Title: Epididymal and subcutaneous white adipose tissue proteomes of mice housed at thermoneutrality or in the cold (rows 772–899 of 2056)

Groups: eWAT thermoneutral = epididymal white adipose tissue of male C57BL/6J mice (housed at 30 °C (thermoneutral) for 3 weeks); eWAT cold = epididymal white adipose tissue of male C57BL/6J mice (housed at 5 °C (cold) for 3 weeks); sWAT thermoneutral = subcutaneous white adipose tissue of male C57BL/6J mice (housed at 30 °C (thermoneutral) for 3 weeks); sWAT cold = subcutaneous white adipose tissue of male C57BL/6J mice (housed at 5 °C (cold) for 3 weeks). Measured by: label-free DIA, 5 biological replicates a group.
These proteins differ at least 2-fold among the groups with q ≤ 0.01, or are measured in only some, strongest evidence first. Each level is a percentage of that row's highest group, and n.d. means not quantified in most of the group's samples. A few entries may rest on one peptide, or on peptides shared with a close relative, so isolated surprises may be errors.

• Pgd [eWAT thermoneutral = 54, eWAT cold = 93, sWAT thermoneutral = 35, sWAT cold = 100]
• L2hgdh [eWAT thermoneutral = 42, eWAT cold = 82, sWAT thermoneutral = 44, sWAT cold = 100]
• Nckap1l [eWAT thermoneutral = 43, eWAT cold = 31, sWAT thermoneutral = 100, sWAT cold = 54]
• Aldoc/Aldoa/Aldob [eWAT thermoneutral = 29, eWAT cold = 30, sWAT thermoneutral = 49, sWAT cold = 100]
• Hax1 [eWAT thermoneutral = 48, eWAT cold = 79, sWAT thermoneutral = 37, sWAT cold = 100]
• Fmnl1 [eWAT thermoneutral = 32, eWAT cold = 44, sWAT thermoneutral = 100, sWAT cold = 63]
• Cdkn2c [eWAT thermoneutral = 100, eWAT cold = 69, sWAT thermoneutral = 40, sWAT cold = 41]
• Timm17b [eWAT thermoneutral = 43, eWAT cold = 75, sWAT thermoneutral = 52, sWAT cold = 100]
• H2ac21 [eWAT thermoneutral = 35, eWAT cold = 54, sWAT thermoneutral = 100, sWAT cold = 70]
• Yy1 [eWAT thermoneutral = 30, eWAT cold = 68, sWAT thermoneutral = 100, sWAT cold = 79]
• Ghr [eWAT thermoneutral = 100, eWAT cold = 61, sWAT thermoneutral = 60, sWAT cold = 34]
• Ppcs [eWAT thermoneutral = 48, eWAT cold = 86, sWAT thermoneutral = 40, sWAT cold = 100]
• Tlcd2 [eWAT thermoneutral = 26, eWAT cold = 100, sWAT thermoneutral = n.d., sWAT cold = 73]
• Retn [eWAT thermoneutral = 59, eWAT cold = 100, sWAT thermoneutral = 38, sWAT cold = 35]
• Tecr [eWAT thermoneutral = 46, eWAT cold = 100, sWAT thermoneutral = 38, sWAT cold = 96]
• Mrps26 [eWAT thermoneutral = 43, eWAT cold = 75, sWAT thermoneutral = 36, sWAT cold = 100]
• D3Ertd751e [eWAT thermoneutral = 100, eWAT cold = 63, sWAT thermoneutral = 53, sWAT cold = 42]
• Tsfm [eWAT thermoneutral = 48, eWAT cold = 73, sWAT thermoneutral = 41, sWAT cold = 100]
• Gng2 [eWAT thermoneutral = 48, eWAT cold = 40, sWAT thermoneutral = 100, sWAT cold = 99]
• Trmt10c [eWAT thermoneutral = 32, eWAT cold = 68, sWAT thermoneutral = 40, sWAT cold = 100]
• G6pd2/G6pdx [eWAT thermoneutral = 67, eWAT cold = 100, sWAT thermoneutral = 36, sWAT cold = 89]
• Mrpl32 [eWAT thermoneutral = 26, eWAT cold = 47, sWAT thermoneutral = 37, sWAT cold = 100]
• Atp2b1/Atp2b4 [eWAT thermoneutral = 100, eWAT cold = 73, sWAT thermoneutral = 61, sWAT cold = 40]
• Mrps33 [eWAT thermoneutral = n.d., eWAT cold = 52, sWAT thermoneutral = 28, sWAT cold = 100]
• Slc25a5 [eWAT thermoneutral = 44, eWAT cold = 62, sWAT thermoneutral = 46, sWAT cold = 100]
• Mt-Cyb [eWAT thermoneutral = 51, eWAT cold = 27, sWAT thermoneutral = 32, sWAT cold = 100]
• Pnpla8 [eWAT thermoneutral = 41, eWAT cold = 72, sWAT thermoneutral = 46, sWAT cold = 100]
• Cd109 [eWAT thermoneutral = 91, eWAT cold = 100, sWAT thermoneutral = 37, sWAT cold = 38]
• Idi1 [eWAT thermoneutral = 47, eWAT cold = 85, sWAT thermoneutral = 39, sWAT cold = 100]
• Ptprf/Ptprd [eWAT thermoneutral = 100, eWAT cold = 56, sWAT thermoneutral = 50, sWAT cold = 36]
• Ndufaf2 [eWAT thermoneutral = 48, eWAT cold = 70, sWAT thermoneutral = 41, sWAT cold = 100]
• Yme1l1 [eWAT thermoneutral = 33, eWAT cold = 68, sWAT thermoneutral = 59, sWAT cold = 100]
• Abhd6 [eWAT thermoneutral = 54, eWAT cold = 73, sWAT thermoneutral = 40, sWAT cold = 100]
• Gnaq [eWAT thermoneutral = 100, eWAT cold = 64, sWAT thermoneutral = 64, sWAT cold = 39]
• Myadm [eWAT thermoneutral = 100, eWAT cold = 70, sWAT thermoneutral = 60, sWAT cold = 39]
• Fap [eWAT thermoneutral = 46, eWAT cold = 36, sWAT thermoneutral = 100, sWAT cold = 71]
• Hmgb1 [eWAT thermoneutral = 29, eWAT cold = 76, sWAT thermoneutral = 100, sWAT cold = 78]
• Upk3b [eWAT thermoneutral = 100, eWAT cold = 100, sWAT thermoneutral = 28, sWAT cold = 35]
• Slc44a3 [eWAT thermoneutral = 100, eWAT cold = 56, sWAT thermoneutral = 42, sWAT cold = 30]
• Lss [eWAT thermoneutral = 48, eWAT cold = 88, sWAT thermoneutral = 35, sWAT cold = 100]
• Atp6v1e1 [eWAT thermoneutral = 34, eWAT cold = 73, sWAT thermoneutral = 67, sWAT cold = 100]
• Nrac [eWAT thermoneutral = 39, eWAT cold = 100, sWAT thermoneutral = 28, sWAT cold = 54]
• Vcan [eWAT thermoneutral = 45, eWAT cold = 31, sWAT thermoneutral = 100, sWAT cold = 73]
• Ifi203/Ifi204/Pyhin1 [eWAT thermoneutral = 39, eWAT cold = 30, sWAT thermoneutral = 100, sWAT cold = 60]
• Atxn2 [eWAT thermoneutral = 39, eWAT cold = 62, sWAT thermoneutral = 45, sWAT cold = 100]
• Sphk1 [eWAT thermoneutral = 100, eWAT cold = 81, sWAT thermoneutral = 26, sWAT cold = 32]
• Itprid2 [eWAT thermoneutral = 34, eWAT cold = 62, sWAT thermoneutral = 53, sWAT cold = 100]
• Septin1 [eWAT thermoneutral = 40, eWAT cold = 22, sWAT thermoneutral = 100, sWAT cold = 35]
• Cav1 [eWAT thermoneutral = 100, eWAT cold = 64, sWAT thermoneutral = 49, sWAT cold = 37]
• Amacr [eWAT thermoneutral = 48, eWAT cold = 67, sWAT thermoneutral = 36, sWAT cold = 100]
• Hint2 [eWAT thermoneutral = 55, eWAT cold = 87, sWAT thermoneutral = 38, sWAT cold = 100]
• Mrpl44 [eWAT thermoneutral = 40, eWAT cold = 62, sWAT thermoneutral = 41, sWAT cold = 100]
• Pex11g [eWAT thermoneutral = 62, eWAT cold = 100, sWAT thermoneutral = 31, sWAT cold = 59]
• Aebp1/Cpxm2 [eWAT thermoneutral = 31, eWAT cold = 34, sWAT thermoneutral = 100, sWAT cold = 69]
• Lcn10 [eWAT thermoneutral = 20, eWAT cold = 92, sWAT thermoneutral = 47, sWAT cold = 100]
• Tomm70 [eWAT thermoneutral = 42, eWAT cold = 75, sWAT thermoneutral = 55, sWAT cold = 100]
• Mtpap [eWAT thermoneutral = 48, eWAT cold = 66, sWAT thermoneutral = 40, sWAT cold = 100]
• Rpl22 [eWAT thermoneutral = 37, eWAT cold = 73, sWAT thermoneutral = 77, sWAT cold = 100]
• Ctps2 [eWAT thermoneutral = 100, eWAT cold = 85, sWAT thermoneutral = 69, sWAT cold = 46]
• Cd248 [eWAT thermoneutral = 42, eWAT cold = 38, sWAT thermoneutral = 100, sWAT cold = 68]
• Phyhd1 [eWAT thermoneutral = 100, eWAT cold = 93, sWAT thermoneutral = 47, sWAT cold = 54]
• Hibch [eWAT thermoneutral = 51, eWAT cold = 74, sWAT thermoneutral = 40, sWAT cold = 100]
• Dhtkd1 [eWAT thermoneutral = 100, eWAT cold = 44, sWAT thermoneutral = 31, sWAT cold = 24]
• Bmper [eWAT thermoneutral = 100, eWAT cold = 31, sWAT thermoneutral = 54, sWAT cold = 34]
• Sirt5 [eWAT thermoneutral = 48, eWAT cold = 65, sWAT thermoneutral = 40, sWAT cold = 100]
• Dbt [eWAT thermoneutral = 39, eWAT cold = 70, sWAT thermoneutral = 38, sWAT cold = 100]
• Lemd3 [eWAT thermoneutral = 28, eWAT cold = 65, sWAT thermoneutral = 100, sWAT cold = 83]
• Inmt [eWAT thermoneutral = 98, eWAT cold = 32, sWAT thermoneutral = 100, sWAT cold = 52]
• Cd86 [eWAT thermoneutral = 17, eWAT cold = n.d., sWAT thermoneutral = 57, sWAT cold = 100]
• Ak2 [eWAT thermoneutral = 51, eWAT cold = 81, sWAT thermoneutral = 41, sWAT cold = 100]
• Ank2/Afg3l2 [eWAT thermoneutral = 42, eWAT cold = 67, sWAT thermoneutral = 37, sWAT cold = 100]
• Sting1 [eWAT thermoneutral = 44, eWAT cold = 34, sWAT thermoneutral = 100, sWAT cold = 40]
• Acin1 [eWAT thermoneutral = 28, eWAT cold = 69, sWAT thermoneutral = 100, sWAT cold = 84]
• Srp54 [eWAT thermoneutral = 36, eWAT cold = 92, sWAT thermoneutral = 78, sWAT cold = 100]
• Srp14 [eWAT thermoneutral = 26, eWAT cold = 75, sWAT thermoneutral = 71, sWAT cold = 100]
• Clpp [eWAT thermoneutral = 56, eWAT cold = 88, sWAT thermoneutral = 45, sWAT cold = 100]
• Gpc4/Gpc6 [eWAT thermoneutral = 100, eWAT cold = 80, sWAT thermoneutral = 48, sWAT cold = 35]
• Cldn5 [eWAT thermoneutral = 70, eWAT cold = 100, sWAT thermoneutral = 36, sWAT cold = 32]
• Eef1a2 [eWAT thermoneutral = 18, eWAT cold = 11, sWAT thermoneutral = 100, sWAT cold = 46]
• Rbmxl1/Rbmx [eWAT thermoneutral = 26, eWAT cold = 78, sWAT thermoneutral = 100, sWAT cold = 83]
• Lyrm2 [eWAT thermoneutral = 51, eWAT cold = 74, sWAT thermoneutral = 31, sWAT cold = 100]
• Septin6 [eWAT thermoneutral = 96, eWAT cold = 53, sWAT thermoneutral = 100, sWAT cold = 42]
• Syvn1 [eWAT thermoneutral = 100, eWAT cold = 66, sWAT thermoneutral = 62, sWAT cold = 43]
• Atp5pf [eWAT thermoneutral = 52, eWAT cold = 100, sWAT thermoneutral = 37, sWAT cold = 92]
• C1qbp [eWAT thermoneutral = 40, eWAT cold = 69, sWAT thermoneutral = 49, sWAT cold = 100]
• Mrps25 [eWAT thermoneutral = 25, eWAT cold = 77, sWAT thermoneutral = 43, sWAT cold = 100]
• Aurkaip1 [eWAT thermoneutral = n.d., eWAT cold = 75, sWAT thermoneutral = 32, sWAT cold = 100]
• Hdhd3 [eWAT thermoneutral = 63, eWAT cold = 79, sWAT thermoneutral = 40, sWAT cold = 100]
• Slc4a1 [eWAT thermoneutral = 76, eWAT cold = 100, sWAT thermoneutral = 33, sWAT cold = 54]
• Nudt8 [eWAT thermoneutral = 42, eWAT cold = 84, sWAT thermoneutral = 41, sWAT cold = 100]
• Slc3a2 [eWAT thermoneutral = 100, eWAT cold = 53, sWAT thermoneutral = 60, sWAT cold = 46]
• Wasf2 [eWAT thermoneutral = 38, eWAT cold = 72, sWAT thermoneutral = 100, sWAT cold = 88]
• Fam136a [eWAT thermoneutral = 40, eWAT cold = 75, sWAT thermoneutral = 38, sWAT cold = 100]
• Inpp5d [eWAT thermoneutral = 47, eWAT cold = 36, sWAT thermoneutral = 100, sWAT cold = 53]
• Ets1 [eWAT thermoneutral = 28, eWAT cold = 27, sWAT thermoneutral = 100, sWAT cold = 51]
• Prkaa2 [eWAT thermoneutral = 33, eWAT cold = 42, sWAT thermoneutral = 44, sWAT cold = 100]
• Sdhaf3 [eWAT thermoneutral = 32, eWAT cold = 60, sWAT thermoneutral = 26, sWAT cold = 100]
• Mtarc2 [eWAT thermoneutral = 80, eWAT cold = 100, sWAT thermoneutral = 46, sWAT cold = 80]
• P2rx4 [eWAT thermoneutral = 56, eWAT cold = 46, sWAT thermoneutral = 100, sWAT cold = 77]
• Meis1 [eWAT thermoneutral = 100, eWAT cold = 86, sWAT thermoneutral = 28, sWAT cold = 50]
• Atp8a1 [eWAT thermoneutral = 34, eWAT cold = 45, sWAT thermoneutral = 65, sWAT cold = 100]
• Selenoh [eWAT thermoneutral = 25, eWAT cold = 41, sWAT thermoneutral = 100, sWAT cold = 48]
• Eci3/Eci2 [eWAT thermoneutral = 38, eWAT cold = 70, sWAT thermoneutral = 38, sWAT cold = 100]
• Cox16 [eWAT thermoneutral = 39, eWAT cold = 70, sWAT thermoneutral = 38, sWAT cold = 100]
• Eif2s2 [eWAT thermoneutral = 39, eWAT cold = 85, sWAT thermoneutral = 66, sWAT cold = 100]
• Rps6ka1/Rps6ka3 [eWAT thermoneutral = 100, eWAT cold = 61, sWAT thermoneutral = 71, sWAT cold = 44]
• Btf3l4 [eWAT thermoneutral = 35, eWAT cold = 74, sWAT thermoneutral = 43, sWAT cold = 100]
• C1qb [eWAT thermoneutral = 60, eWAT cold = 34, sWAT thermoneutral = 100, sWAT cold = 50]
• Was [eWAT thermoneutral = 42, eWAT cold = 32, sWAT thermoneutral = 100, sWAT cold = 48]
• Rbp7 [eWAT thermoneutral = 53, eWAT cold = 100, sWAT thermoneutral = 40, sWAT cold = 90]
• Chchd6 [eWAT thermoneutral = 58, eWAT cold = 80, sWAT thermoneutral = 40, sWAT cold = 100]
• Abca9 [eWAT thermoneutral = 49, eWAT cold = 38, sWAT thermoneutral = 100, sWAT cold = 61]
• Mapt [eWAT thermoneutral = n.d., eWAT cold = 35, sWAT thermoneutral = 71, sWAT cold = 100]
• Hcls1 [eWAT thermoneutral = 43, eWAT cold = 38, sWAT thermoneutral = 100, sWAT cold = 62]
• Aldh1a1 [eWAT thermoneutral = 100, eWAT cold = 73, sWAT thermoneutral = 36, sWAT cold = 34]
• Bsg [eWAT thermoneutral = 58, eWAT cold = 69, sWAT thermoneutral = 42, sWAT cold = 100]
• Lars2 [eWAT thermoneutral = 51, eWAT cold = 79, sWAT thermoneutral = 41, sWAT cold = 100]
• Mmut [eWAT thermoneutral = 49, eWAT cold = 86, sWAT thermoneutral = 42, sWAT cold = 100]
• Pdpn [eWAT thermoneutral = 92, eWAT cold = 100, sWAT thermoneutral = 38, sWAT cold = 29]
• Slc5a6 [eWAT thermoneutral = 56, eWAT cold = 100, sWAT thermoneutral = 38, sWAT cold = 39]
• Aldh5a1 [eWAT thermoneutral = 49, eWAT cold = 80, sWAT thermoneutral = 37, sWAT cold = 100]
• Gm12250 [eWAT thermoneutral = 39, eWAT cold = 35, sWAT thermoneutral = 100, sWAT cold = 47]
• Afg3l1 [eWAT thermoneutral = 42, eWAT cold = 59, sWAT thermoneutral = 41, sWAT cold = 100]
• Iars2 [eWAT thermoneutral = 52, eWAT cold = 78, sWAT thermoneutral = 47, sWAT cold = 100]
• Iscu [eWAT thermoneutral = 67, eWAT cold = 90, sWAT thermoneutral = 44, sWAT cold = 100]
• Gng7 [eWAT thermoneutral = 100, eWAT cold = 57, sWAT thermoneutral = 61, sWAT cold = 41]
• Bckdk [eWAT thermoneutral = 39, eWAT cold = 75, sWAT thermoneutral = 47, sWAT cold = 100]
• Mipep [eWAT thermoneutral = 46, eWAT cold = 71, sWAT thermoneutral = 46, sWAT cold = 100]